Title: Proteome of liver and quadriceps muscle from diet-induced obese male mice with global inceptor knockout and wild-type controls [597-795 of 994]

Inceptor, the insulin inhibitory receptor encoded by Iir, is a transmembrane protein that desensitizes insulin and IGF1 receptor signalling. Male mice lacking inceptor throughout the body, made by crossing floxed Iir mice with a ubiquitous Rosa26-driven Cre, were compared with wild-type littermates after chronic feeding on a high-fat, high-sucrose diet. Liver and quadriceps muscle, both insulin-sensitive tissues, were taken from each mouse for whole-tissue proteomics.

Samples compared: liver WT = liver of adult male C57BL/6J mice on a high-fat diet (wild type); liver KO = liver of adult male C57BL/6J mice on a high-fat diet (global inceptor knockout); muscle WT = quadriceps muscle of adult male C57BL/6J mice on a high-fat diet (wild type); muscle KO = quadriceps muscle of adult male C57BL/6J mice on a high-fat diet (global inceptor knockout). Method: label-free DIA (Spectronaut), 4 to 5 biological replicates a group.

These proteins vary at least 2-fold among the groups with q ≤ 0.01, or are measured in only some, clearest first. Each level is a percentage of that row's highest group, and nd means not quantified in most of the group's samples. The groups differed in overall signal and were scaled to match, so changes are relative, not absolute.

• Maz (Myc-associated zinc finger protein) — liver WT = 100, liver KO = 92, muscle WT = nd, muscle KO = 19
• Rps12 (Small ribosomal subunit protein eS12) — liver WT = 100, liver KO = 82, muscle WT = 25, muscle KO = 34
• Calr (Calreticulin) — liver WT = 100, liver KO = 89, muscle WT = 30, muscle KO = 29
• Eefsec (Selenocysteine-specific elongation factor) — liver WT = 100, liver KO = 70, muscle WT = 27, muscle KO = 25
• Hyou1 (Hypoxia up-regulated protein 1) — liver WT = 88, liver KO = 100, muscle WT = 26, muscle KO = 28
• Rpl12 (Large ribosomal subunit protein uL11) — liver WT = 100, liver KO = 63, muscle WT = 20, muscle KO = 25
• Map4 (Microtubule-associated protein 4) — liver WT = 33, liver KO = 27, muscle WT = 100, muscle KO = 79
• Ecpas (Proteasome adapter and scaffold protein ECM29) — liver WT = 20, liver KO = 44, muscle WT = 85, muscle KO = 100
• Marcks (Myristoylated alanine-rich C-kinase substrate) — liver WT = 100, liver KO = 78, muscle WT = 41, muscle KO = 21
• Ndufs6 (NADH dehydrogenase [ubiquinone] iron-sulfur protein 6, mitochondrial) — liver WT = 40, liver KO = 21, muscle WT = 87, muscle KO = 100
• Rbm39 (RNA-binding protein 39) — liver WT = 95, liver KO = 100, muscle WT = 41, muscle KO = 28
• Eea1 (Early endosome antigen 1) — liver WT = 100, liver KO = 53, muscle WT = 33, muscle KO = 20
• Apoc1 (Apolipoprotein C-I) — liver WT = 100, liver KO = 67, muscle WT = 53, muscle KO = 21
• Ipo5 (Importin-5) — liver WT = 39, liver KO = 24, muscle WT = 100, muscle KO = 82
• Cstb (Cystatin-B) — liver WT = 94, liver KO = 100, muscle WT = 20, muscle KO = 23
• Macroh2a1 (Core histone macro-H2A.1) — liver WT = 100, liver KO = 69, muscle WT = 29, muscle KO = 34
• Prdx3 (Thioredoxin-dependent peroxide reductase, mitochondrial) — liver WT = 25, liver KO = 29, muscle WT = 81, muscle KO = 100
• Enoph1 (Enolase-phosphatase E1) — liver WT = 28, liver KO = 31, muscle WT = 97, muscle KO = 100
• Mcts1 (Malignant T-cell-amplified sequence 1) — liver WT = 18, liver KO = 31, muscle WT = 100, muscle KO = 40
• Saraf (Store-operated calcium entry-associated regulatory factor) — liver WT = 25, liver KO = 50, muscle WT = 69, muscle KO = 100
• Tysnd1 (Peroxisomal leader peptide-processing protease) — liver WT = 100, liver KO = 18, muscle WT = nd, muscle KO = nd
• F2 (Prothrombin) — liver WT = 100, liver KO = 85, muscle WT = 34, muscle KO = 24
• Cox6c (Cytochrome c oxidase subunit 6C) — liver WT = 28, liver KO = 22, muscle WT = 79, muscle KO = 100
• Ftl1 (Isoform of P29391, Ferritin) — liver WT = 46, liver KO = 100, muscle WT = 19, muscle KO = 28
• Grb2 (Growth factor receptor-bound protein 2) — liver WT = 34, liver KO = 23, muscle WT = 69, muscle KO = 100
• Epdr1 (Mammalian ependymin-related protein 1) — liver WT = nd, liver KO = 11, muscle WT = 100, muscle KO = 35
• Mrpl11 (Large ribosomal subunit protein uL11m) — liver WT = 25, liver KO = 24, muscle WT = 100, muscle KO = nd
• Usp10 (Ubiquitin carboxyl-terminal hydrolase 10) — liver WT = 100, liver KO = 78, muscle WT = 19, muscle KO = 25
• Ptbp1 (Polypyrimidine tract-binding protein 1) — liver WT = 100, liver KO = 98, muscle WT = 40, muscle KO = 22
• Hspb6 (Heat shock protein beta-6) — liver WT = nd, liver KO = nd, muscle WT = 42, muscle KO = 100
• Pdhb (Pyruvate dehydrogenase E1 component subunit beta, mitochondrial) — liver WT = 27, liver KO = 19, muscle WT = 51, muscle KO = 100
• Golgb1 (Golgi autoantigen, golgin subfamily b, macrogolgin 1) — liver WT = 100, liver KO = 83, muscle WT = 23, muscle KO = 58
• Fgb (Fibrinogen beta chain) — liver WT = 100, liver KO = 82, muscle WT = 26, muscle KO = 29
• Numa1 (Nuclear mitotic apparatus protein 1) — liver WT = 95, liver KO = 100, muscle WT = 26, muscle KO = 45
• Acadl (Isoform of P51174, Long-chain specific acyl-CoA dehydrogenase, mitochondrial) — liver WT = 29, liver KO = 31, muscle WT = 60, muscle KO = 100
• Ppcs (Phosphopantothenate--cysteine ligase) — liver WT = 96, liver KO = 100, muscle WT = 34, muscle KO = 28
• Rbbp4 (Histone-binding protein RBBP4) — liver WT = 100, liver KO = 98, muscle WT = 41, muscle KO = 27
• Ensa (Alpha-endosulfine) — liver WT = 29, liver KO = 23, muscle WT = 100, muscle KO = 62
• Eef1a1 (Elongation factor 1-alpha 1) — liver WT = 94, liver KO = 100, muscle WT = 28, muscle KO = 27
• Mtm1 (Myotubularin) — liver WT = 28, liver KO = 37, muscle WT = 100, muscle KO = 85
• Tomm70 (Mitochondrial import receptor subunit TOM70) — liver WT = 100, liver KO = 94, muscle WT = 39, muscle KO = 36
• Upf2 (Regulator of nonsense transcripts 2) — liver WT = 99, liver KO = 100, muscle WT = 33, muscle KO = 31
• FAM120A (Constitutive coactivator of PPAR-gamma-like protein 1) — liver WT = 98, liver KO = 100, muscle WT = 26, muscle KO = 32
• Wwp1 (NEDD4-like E3 ubiquitin-protein ligase WWP1) — liver WT = 22, liver KO = 23, muscle WT = 91, muscle KO = 100
• Txndc12 (Thioredoxin domain-containing protein 12) — liver WT = 100, liver KO = 85, muscle WT = 22, muscle KO = 32
• Nae1 (NEDD8-activating enzyme E1 regulatory subunit) — liver WT = 23, liver KO = 31, muscle WT = 100, muscle KO = 66
• Hsd17b11 (Estradiol 17-beta-dehydrogenase 11) — liver WT = 92, liver KO = 100, muscle WT = 23, muscle KO = 23
• Ptpa (Serine/threonine-protein phosphatase 2A activator) — liver WT = 29, liver KO = 31, muscle WT = 100, muscle KO = 85
• Atp5pb (ATP synthase peripheral stalk subunit b, mitochondrial) — liver WT = 37, liver KO = 37, muscle WT = 97, muscle KO = 100
• Pafah1b1 (Platelet-activating factor acetylhydrolase IB subunit beta) — liver WT = 30, liver KO = 36, muscle WT = 97, muscle KO = 100
• Ubr1 (E3 ubiquitin-protein ligase UBR1) — liver WT = 34, liver KO = 32, muscle WT = 100, muscle KO = 85
• Sod2 (Superoxide dismutase [Mn], mitochondrial) — liver WT = 27, liver KO = 42, muscle WT = 80, muscle KO = 100
• Serpina1d (Alpha-1-antitrypsin 1-4) — liver WT = 22, liver KO = 39, muscle WT = 77, muscle KO = 100
• Acbd3 (Golgi resident protein GCP60) — liver WT = 91, liver KO = 100, muscle WT = 51, muscle KO = 26
• Chd5 (Chromodomain-helicase-DNA-binding protein 5) — liver WT = 49, liver KO = 100, muscle WT = nd, muscle KO = nd
• Rps23 (Small ribosomal subunit protein uS12) — liver WT = 100, liver KO = 90, muscle WT = 48, muscle KO = 27
• Ndufv1 (NADH dehydrogenase [ubiquinone] flavoprotein 1, mitochondrial) — liver WT = 29, liver KO = 26, muscle WT = 61, muscle KO = 100
• Myh1 (Myosin-1) — liver WT = 22, liver KO = nd, muscle WT = 81, muscle KO = 100
• Dlst (Dihydrolipoyllysine-residue succinyltransferase component of 2-oxoglutarate dehydrogenase complex, mitochondrial) — liver WT = 34, liver KO = 40, muscle WT = 80, muscle KO = 100
• Mia3 (Transport and Golgi organization protein 1 homolog) — liver WT = 100, liver KO = 56, muscle WT = 32, muscle KO = 26
• Gabarapl1 (Gamma-aminobutyric acid receptor-associated protein-like 1) — liver WT = 100, liver KO = 86, muscle WT = 36, muscle KO = 25
• Fbl (rRNA 2'-O-methyltransferase fibrillarin) — liver WT = 88, liver KO = 100, muscle WT = 33, muscle KO = 23
• Dhfr (Dihydrofolate reductase) — liver WT = 100, liver KO = 25, muscle WT = 16, muscle KO = nd
• Mylk2 (Myosin light chain kinase 2, skeletal/cardiac muscle) — liver WT = nd, liver KO = nd, muscle WT = 32, muscle KO = 100
• Fam3c (Protein FAM3C) — liver WT = 100, liver KO = 68, muscle WT = 46, muscle KO = 23
• Tmcc1 (Transmembrane and coiled-coil domains protein 1) — liver WT = 28, liver KO = 25, muscle WT = 100, muscle KO = 75
• Calm1/Calm2/Calm3 (Calmodulin-1) — liver WT = 37, liver KO = 27, muscle WT = 100, muscle KO = 100
• Hdgf (Hepatoma-derived growth factor) — liver WT = 100, liver KO = 97, muscle WT = 43, muscle KO = 23
• Nit2 (Omega-amidase NIT2) — liver WT = 89, liver KO = 100, muscle WT = 43, muscle KO = 33
• Smc1a (Structural maintenance of chromosomes protein 1A) — liver WT = 100, liver KO = 88, muscle WT = 47, muscle KO = 27
• Uqcrfs1 (Cytochrome b-c1 complex subunit Rieske, mitochondrial) — liver WT = 31, liver KO = 27, muscle WT = 61, muscle KO = 100
• Tjp1 (Tight junction protein 1) — liver WT = 100, liver KO = 64, muscle WT = 34, muscle KO = 28
• Glrx3 (Glutaredoxin-3) — liver WT = 32, liver KO = 36, muscle WT = 91, muscle KO = 100
• Ethe1 (Persulfide dioxygenase ETHE1, mitochondrial) — liver WT = 100, liver KO = 85, muscle WT = 27, muscle KO = 55
• Acaa2 (3-ketoacyl-CoA thiolase, mitochondrial) — liver WT = 100, liver KO = 79, muscle WT = 23, muscle KO = 29
• Slc4a1 (Band 3 anion transport protein) — liver WT = 87, liver KO = 100, muscle WT = 24, muscle KO = 31
• Gpd1 (Glycerol-3-phosphate dehydrogenase [NAD(+)], cytoplasmic) — liver WT = 34, liver KO = 32, muscle WT = 81, muscle KO = 100
• Hspa12b (Heat shock 70 kDa protein 12B) — liver WT = nd, liver KO = 23, muscle WT = 100, muscle KO = 96
• Ank2 (Ankyrin-2) — liver WT = 33, liver KO = 32, muscle WT = 100, muscle KO = 90
• Uchl3 (Ubiquitin carboxyl-terminal hydrolase isozyme L3) — liver WT = 31, liver KO = 25, muscle WT = 100, muscle KO = 56
• Dlg1 (Disks large homolog 1) — liver WT = 100, liver KO = 65, muscle WT = 25, muscle KO = 34
• Fkbp3 (Peptidyl-prolyl cis-trans isomerase FKBP3) — liver WT = 46, liver KO = 23, muscle WT = 100, muscle KO = 72
• Vbp1 (Prefoldin subunit 3) — liver WT = 29, liver KO = 30, muscle WT = 100, muscle KO = 92
• Baat (Bile acid-CoA:amino acid N-acyltransferase) — liver WT = 100, liver KO = 18, muscle WT = nd, muscle KO = nd
• Arvcf (Splicing regulator ARVCF) — liver WT = 81, liver KO = 100, muscle WT = 47, muscle KO = 26
• Ppp2r1a (Serine/threonine-protein phosphatase 2A 65 kDa regulatory subunit A alpha isoform) — liver WT = 34, liver KO = 31, muscle WT = 68, muscle KO = 100
• Rpl10a (Isoform of P53026, Ribosomal protein) — liver WT = 100, liver KO = 96, muscle WT = 28, muscle KO = 49
• Phyhd1 (Phytanoyl-CoA dioxygenase domain-containing protein 1) — liver WT = 100, liver KO = 86, muscle WT = nd, muscle KO = 14
• Rpl22 (Large ribosomal subunit protein eL22) — liver WT = 71, liver KO = 100, muscle WT = 28, muscle KO = 35
• Ndufs8 (NADH dehydrogenase [ubiquinone] iron-sulfur protein 8, mitochondrial) — liver WT = 30, liver KO = 25, muscle WT = 32, muscle KO = 100
• Txn (Thioredoxin) — liver WT = 100, liver KO = 65, muscle WT = 34, muscle KO = 25
• Pdlim3 (Isoform of O70209, PDZ and LIM domain protein 3) — liver WT = nd, liver KO = nd, muscle WT = 30, muscle KO = 100
• Arhgef2 (Rho guanine nucleotide exchange factor 2) — liver WT = 100, liver KO = 30, muscle WT = nd, muscle KO = nd
• Mcee (Methylmalonyl-CoA epimerase, mitochondrial) — liver WT = 100, liver KO = 49, muscle WT = 31, muscle KO = 29
• Sec14l4 (SEC14-like protein 4) — liver WT = 100, liver KO = 40, muscle WT = nd, muscle KO = nd
• Dnajc3 (DnaJ homolog subfamily C member 3) — liver WT = 86, liver KO = 100, muscle WT = 56, muscle KO = 30
• Acat3 (Acetyl-Coenzyme A acetyltransferase 3) — liver WT = 100, liver KO = 25, muscle WT = nd, muscle KO = nd
• Rpl13 (Large ribosomal subunit protein eL13) — liver WT = 91, liver KO = 100, muscle WT = 28, muscle KO = 37
• Ece1 (Endothelin-converting enzyme 1) — liver WT = 100, liver KO = 88, muscle WT = 26, muscle KO = nd
• Mpz (Myelin protein P0) — liver WT = nd, liver KO = nd, muscle WT = 28, muscle KO = 100
• Ppp5c (Serine/threonine-protein phosphatase 5) — liver WT = 29, liver KO = 47, muscle WT = 81, muscle KO = 100
• Ncl (Nucleolin) — liver WT = 100, liver KO = 99, muscle WT = 42, muscle KO = 34
• Capns1 (Calpain small subunit 1) — liver WT = 30, liver KO = 34, muscle WT = 94, muscle KO = 100
• Ube2n (Ubiquitin-conjugating enzyme E2 N) — liver WT = 31, liver KO = 36, muscle WT = 71, muscle KO = 100
• Fabp5 (Fatty acid-binding protein 5) — liver WT = 100, liver KO = 69, muscle WT = 27, muscle KO = 27
• Gart (Trifunctional purine biosynthetic protein adenosine-3) — liver WT = 36, liver KO = 42, muscle WT = 89, muscle KO = 100
• Smpx (Small muscular protein) — liver WT = nd, liver KO = nd, muscle WT = 44, muscle KO = 100
• Pnpt1 (Polyribonucleotide nucleotidyltransferase 1, mitochondrial) — liver WT = 100, liver KO = 90, muscle WT = 39, muscle KO = 40
• Rpl5 (Large ribosomal subunit protein uL18) — liver WT = 100, liver KO = 96, muscle WT = 28, muscle KO = 75
• Ndrg2 (Protein NDRG2) — liver WT = 38, liver KO = 37, muscle WT = 100, muscle KO = 72
• Pabpc4 (Isoform of Q6PHQ9, Polyadenylate-binding protein) — liver WT = 38, liver KO = 45, muscle WT = 99, muscle KO = 100
• Gsto1 (Glutathione S-transferase omega-1) — liver WT = 100, liver KO = 94, muscle WT = 37, muscle KO = 37
• Rpl26 (Large ribosomal subunit protein uL24) — liver WT = 100, liver KO = 73, muscle WT = 29, muscle KO = 31
• Gm49804 (Gm49804 readthrough, Nudix hydrolase domain-containing protein) — liver WT = 100, liver KO = 75, muscle WT = 36, muscle KO = 33
• Fn1 (Fibronectin) — liver WT = 100, liver KO = 80, muscle WT = 32, muscle KO = 37
• Septin9 (Septin-9) — liver WT = 87, liver KO = 100, muscle WT = 40, muscle KO = 32
• Psme1 (Proteasome activator complex subunit 1) — liver WT = 89, liver KO = 100, muscle WT = 42, muscle KO = 37
• Actr2 (Actin-related protein 2) — liver WT = 92, liver KO = 100, muscle WT = 42, muscle KO = 42
• Cox5b (Cytochrome c oxidase subunit 5B, mitochondrial) — liver WT = 39, liver KO = 29, muscle WT = 77, muscle KO = 100
• Echs1 (Enoyl-CoA hydratase, mitochondrial) — liver WT = 100, liver KO = 81, muscle WT = 39, muscle KO = 33
• Idh2 (Isocitrate dehydrogenase [NADP], mitochondrial) — liver WT = 37, liver KO = 36, muscle WT = 83, muscle KO = 100
• Pdcd4 (Programmed cell death protein 4) — liver WT = 64, liver KO = 100, muscle WT = nd, muscle KO = 16
• Ndufa5 (NADH dehydrogenase [ubiquinone] 1 alpha subcomplex subunit 5) — liver WT = 41, liver KO = 30, muscle WT = 100, muscle KO = 92
• Cse1l (Exportin-2) — liver WT = 37, liver KO = 46, muscle WT = 100, muscle KO = 93
• Rpl4 (Large ribosomal subunit protein uL4) — liver WT = 78, liver KO = 100, muscle WT = 30, muscle KO = 40
• Mapk1 (Mitogen-activated protein kinase 1) — liver WT = 33, liver KO = 42, muscle WT = 79, muscle KO = 100
• Tubb4b (Tubulin beta-4B chain) — liver WT = 31, liver KO = 45, muscle WT = 55, muscle KO = 100
• Tbc1d9b (TBC1 domain family member 9B) — liver WT = 100, liver KO = 81, muscle WT = 40, muscle KO = 33
• Ndufaf5 (Arginine-hydroxylase NDUFAF5, mitochondrial) — liver WT = nd, liver KO = nd, muscle WT = 34, muscle KO = 100
• Cltb (Clathrin light chain B) — liver WT = 100, liver KO = 67, muscle WT = 31, muscle KO = 32
• Ddx42 (ATP-dependent RNA helicase DDX42) — liver WT = 100, liver KO = 86, muscle WT = 36, muscle KO = 36
• C4b (Complement C4-B) — liver WT = 100, liver KO = 91, muscle WT = nd, muscle KO = 31
• Gm4952 (Glycine N-acyltransferase-like protein) — liver WT = 100, liver KO = 40, muscle WT = nd, muscle KO = nd
• Ldb3 (LIM domain-binding protein 3) — liver WT = nd, liver KO = nd, muscle WT = 51, muscle KO = 100
• Sh3bgr (SH3 domain-binding glutamic acid-rich protein) — liver WT = nd, liver KO = nd, muscle WT = 100, muscle KO = 50
• Tomm34 (Mitochondrial import receptor subunit TOM34) — liver WT = 47, liver KO = 34, muscle WT = 80, muscle KO = 100
• Cyp2a12 (Cytochrome P450 2A12) — liver WT = 100, liver KO = 35, muscle WT = nd, muscle KO = nd
• Aldh6a1 (Methylmalonate-semialdehyde/malonate-semialdehyde dehydrogenase [acylating], mitochondrial) — liver WT = 79, liver KO = 100, muscle WT = 40, muscle KO = 37
• G3bp1 (Ras GTPase-activating protein-binding protein 1) — liver WT = 100, liver KO = 82, muscle WT = 33, muscle KO = 46
• Cxadr (Coxsackievirus and adenovirus receptor homolog) — liver WT = 100, liver KO = 19, muscle WT = nd, muscle KO = nd
• Nit1 (Deaminated glutathione amidase) — liver WT = 100, liver KO = 89, muscle WT = 33, muscle KO = 34
• Sod1 (Superoxide dismutase [Cu-Zn]) — liver WT = 94, liver KO = 100, muscle WT = 40, muscle KO = 38
• Slc41a3 (Solute carrier family 41 member 3) — liver WT = nd, liver KO = nd, muscle WT = 36, muscle KO = 100
• Agxt2 (Alanine--glyoxylate aminotransferase 2, mitochondrial) — liver WT = 100, liver KO = 35, muscle WT = nd, muscle KO = nd
• Fabp3 (Fatty acid-binding protein, heart) — liver WT = nd, liver KO = nd, muscle WT = 56, muscle KO = 100
• Tbp (TATA-box-binding protein) — liver WT = nd, liver KO = nd, muscle WT = 36, muscle KO = 100
• Ndufa7 (NADH dehydrogenase [ubiquinone] 1 alpha subcomplex subunit 7) — liver WT = 44, liver KO = 40, muscle WT = 93, muscle KO = 100
• Ppid (Peptidyl-prolyl cis-trans isomerase D) — liver WT = 100, liver KO = 87, muscle WT = 40, muscle KO = 41
• Sfpq (Splicing factor, proline- and glutamine-rich) — liver WT = 98, liver KO = 100, muscle WT = 39, muscle KO = 41
• Nudt9 (ADP-ribose pyrophosphatase, mitochondrial) — liver WT = 41, liver KO = 39, muscle WT = 100, muscle KO = 80
• Tars1 (Threonine--tRNA ligase 1, cytoplasmic) — liver WT = 100, liver KO = 83, muscle WT = 40, muscle KO = 44
• Acsm1 (Acyl-coenzyme A synthetase ACSM1, mitochondrial) — liver WT = 100, liver KO = 27, muscle WT = nd, muscle KO = nd
• Ndufa4 (Cytochrome c oxidase subunit NDUFA4) — liver WT = 44, liver KO = 39, muscle WT = 86, muscle KO = 100
• Ace (Angiotensin-converting enzyme) — liver WT = nd, liver KO = nd, muscle WT = 100, muscle KO = 40
• Hsp90aa1 (Heat shock protein HSP 90-alpha) — liver WT = 92, liver KO = 100, muscle WT = 46, muscle KO = 40
• Acsm3 (Acyl-coenzyme A synthetase ACSM3, mitochondrial) — liver WT = 100, liver KO = 44, muscle WT = nd, muscle KO = nd
• Cyp2c50 (Cytochrome P450 2C50) — liver WT = 100, liver KO = 24, muscle WT = nd, muscle KO = nd
• Dusp29 (Dual specificity phosphatase 29) — liver WT = nd, liver KO = nd, muscle WT = 28, muscle KO = 100
• Tstd1 (Rhodanese domain-containing protein) — liver WT = 21, liver KO = 100, muscle WT = nd, muscle KO = nd
• Serpina1a (Alpha-1-antitrypsin 1-1) — liver WT = 51, liver KO = 45, muscle WT = 91, muscle KO = 100
• Tmem256 (Transmembrane protein 256) — liver WT = 100, liver KO = 71, muscle WT = nd, muscle KO = 31
• Elovl5 (Very long chain fatty acid elongase 5) — liver WT = 41, liver KO = 100, muscle WT = nd, muscle KO = nd
• Rbp1 (Retinol-binding protein 1) — liver WT = 48, liver KO = 100, muscle WT = nd, muscle KO = nd
• Rpn1 (Dolichyl-diphosphooligosaccharide--protein glycosyltransferase subunit 1) — liver WT = 93, liver KO = 100, muscle WT = 53, muscle KO = 48
• Dnm1l (Dynamin-1-like protein) — liver WT = 42, liver KO = 44, muscle WT = 100, muscle KO = 96
• Fads6 (Fatty acid desaturase 6) — liver WT = 31, liver KO = 100, muscle WT = nd, muscle KO = nd
• Trim72 (Tripartite motif-containing protein 72) — liver WT = nd, liver KO = nd, muscle WT = 68, muscle KO = 100
• Mbl2 (Mannose-binding protein C) — liver WT = 100, liver KO = 42, muscle WT = nd, muscle KO = nd
• Ces2c (Acylcarnitine hydrolase) — liver WT = 100, liver KO = 46, muscle WT = nd, muscle KO = nd
• Plgrkt (Plasminogen receptor (KT)) — liver WT = nd, liver KO = nd, muscle WT = 22, muscle KO = 100
• Mybph (Myosin-binding protein H) — liver WT = nd, liver KO = nd, muscle WT = 71, muscle KO = 100
• Cyp2a5 (Isoform of P20852, Cyp2a4 protein) — liver WT = 100, liver KO = 30, muscle WT = nd, muscle KO = nd
• Speg (Isoform of Q62407, Striated muscle-specific serine/threonine-protein kinase) — liver WT = nd, liver KO = nd, muscle WT = 22, muscle KO = 100
• Eprs1 (Bifunctional glutamate/proline--tRNA ligase) — liver WT = 48, liver KO = 51, muscle WT = 100, muscle KO = 90
• Chmp2a (Charged multivesicular body protein 2a) — liver WT = 100, liver KO = 26, muscle WT = nd, muscle KO = nd
• Akap10 (A-kinase anchor protein 10, mitochondrial) — liver WT = 100, liver KO = 33, muscle WT = nd, muscle KO = nd
• Csad (Cysteine sulfinic acid decarboxylase) — liver WT = 47, liver KO = 100, muscle WT = nd, muscle KO = nd
• Myh6 (Isoform of Q02566, Myosin_tail_1 domain-containing protein) — liver WT = nd, liver KO = nd, muscle WT = 100, muscle KO = 24
• Asgr2 (Asialoglycoprotein receptor 2) — liver WT = 100, liver KO = 34, muscle WT = nd, muscle KO = nd
• Myom3 (Myomesin-3) — liver WT = nd, liver KO = nd, muscle WT = 48, muscle KO = 100
• Dcaf7 (DDB1- and CUL4-associated factor 7) — liver WT = 26, liver KO = 23, muscle WT = nd, muscle KO = 100
• Aldh1b1 (Aldehyde dehydrogenase X, mitochondrial) — liver WT = 100, liver KO = 60, muscle WT = nd, muscle KO = nd
• Synpo2l (Synaptopodin 2-like protein) — liver WT = nd, liver KO = nd, muscle WT = 45, muscle KO = 100
• Tstd3 (Thiosulfate sulfurtransferase/rhodanese-like domain-containing protein 3) — liver WT = 100, liver KO = 44, muscle WT = nd, muscle KO = nd
• Smox (Spermine oxidase) — liver WT = nd, liver KO = nd, muscle WT = 38, muscle KO = 100
• Jsrp1 (Junctional sarcoplasmic reticulum protein 1) — liver WT = nd, liver KO = nd, muscle WT = 41, muscle KO = 100
• Pctp (Isoform of P53808, START domain-containing protein) — liver WT = 100, liver KO = 29, muscle WT = nd, muscle KO = nd
• Pbld1 (Phenazine biosynthesis-like domain-containing protein 1) — liver WT = 100, liver KO = 44, muscle WT = nd, muscle KO = nd
• Rpl38 (Large ribosomal subunit protein eL38) — liver WT = 53, liver KO = 100, muscle WT = nd, muscle KO = 39
• Lipa (Lysosomal acid lipase/cholesteryl ester hydrolase) — liver WT = 100, liver KO = 54, muscle WT = nd, muscle KO = nd
• Fsd2 (Fibronectin type III and SPRY domain-containing protein 2) — liver WT = nd, liver KO = nd, muscle WT = 67, muscle KO = 100
• Cand2 (Cullin-associated NEDD8-dissociated protein 2) — liver WT = nd, liver KO = nd, muscle WT = 36, muscle KO = 100
• Amd2/Amd1 (S-adenosylmethionine decarboxylase proenzyme 2) — liver WT = nd, liver KO = nd, muscle WT = 38, muscle KO = 100
• Oasl1 (2'-5'-oligoadenylate synthase-like protein 1) — liver WT = 37, liver KO = 100, muscle WT = nd, muscle KO = nd
• Hddc2 (5'-deoxynucleotidase HDDC2) — liver WT = nd, liver KO = nd, muscle WT = 100, muscle KO = 36
• Rmdn3 (Regulator of microtubule dynamics protein 3) — liver WT = 100, liver KO = 68, muscle WT = nd, muscle KO = nd
• Mlip (Muscular LMNA-interacting protein) — liver WT = nd, liver KO = nd, muscle WT = 100, muscle KO = 67
• Cyp2j5 (Cytochrome P450 2J5) — liver WT = 65, liver KO = 100, muscle WT = nd, muscle KO = nd
• Hdgfl2 (Hepatoma-derived growth factor-related protein 2) — liver WT = 100, liver KO = 49, muscle WT = nd, muscle KO = nd